Title: Mouse kidney semi-polar metabolites after cecal ligation and puncture sepsis with serine gavage (positive ion mode)

Mice underwent cecal ligation and puncture (CLP), a surgical model of polymicrobial sepsis, or a sham operation. All animals received saline and the antibiotic imipenem/cilastatin. They were gavaged with unlabelled serine, uniformly 13C-labelled serine or water at 6 and 18 hours, and kidneys were taken 24 hours after surgery following perfusion with cold saline. Serine supplies carbon to glycine, one-carbon and purine metabolism and, through pyruvate, to central carbon metabolism, so molecules that take up 13C label move to heavier masses and their unlabelled peak falls.

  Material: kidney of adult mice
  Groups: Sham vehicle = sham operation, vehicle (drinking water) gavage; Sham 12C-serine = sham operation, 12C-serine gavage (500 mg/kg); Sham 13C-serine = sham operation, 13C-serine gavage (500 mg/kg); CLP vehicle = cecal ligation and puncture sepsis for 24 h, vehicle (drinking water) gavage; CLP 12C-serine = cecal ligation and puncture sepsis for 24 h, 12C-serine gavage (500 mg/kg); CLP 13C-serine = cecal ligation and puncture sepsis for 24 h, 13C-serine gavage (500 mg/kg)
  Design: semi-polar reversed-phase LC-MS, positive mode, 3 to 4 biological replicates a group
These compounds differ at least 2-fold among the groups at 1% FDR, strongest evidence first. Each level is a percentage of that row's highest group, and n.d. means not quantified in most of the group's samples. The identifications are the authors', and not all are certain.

metabolite	Sham vehicle	Sham 12C-serine	Sham 13C-serine	CLP vehicle	CLP 12C-serine	CLP 13C-serine
Nicotinic acid	9	8	8	100	49	73
Phosphocholine	12	17	12	17	100	18
N8-Acetylspermidine	14	5	9	56	100	28
Val-Leu-Lys	34	26	12	100	62	97
N3,N4-Dimethylarginine	29	27	32	100	72	74
Histidine	39	40	36	61	100	52
Leucylalanine	35	29	23	100	74	61
Tyrosylalanine	30	28	29	100	80	63
Cytidine	44	43	24	97	79	100
Acetylcarnosine	30	46	26	86	100	53
Lysine	37	38	33	100	64	57
CMP	41	49	34	100	73	79
N-Acetylornithine	100	74	27	63	27	36
Alanyltyrosine	34	36	29	57	100	46
Adenine	100	100	60	53	49	45
3-Ureidopropionic acid	95	100	53	42	34	52
Isovalerylcarnitine or 2-Methylbutyroylcarnitine	100	91	69	61	32	67
Glycylproline	41	47	43	87	100	77
S-Adenosylmethionine	58	91	39	66	100	39
Pyridoxamine	92	100	69	70	40	62
Argininosuccinic acid	100	84	47	64	96	48

Several markers of sepsis peak in the CLP groups, including nicotinic acid, N8-acetylspermidine and a dimethylarginine, along with lysine and a number of small peptides such as Val-Leu-Lys and leucylalanine, in keeping with protein breakdown. Adenine and 3-ureidopropionic acid are highest in sham kidneys. Lower values in the 13C-serine groups for molecules that can receive serine carbon may reflect label incorporation rather than a true drop in amount.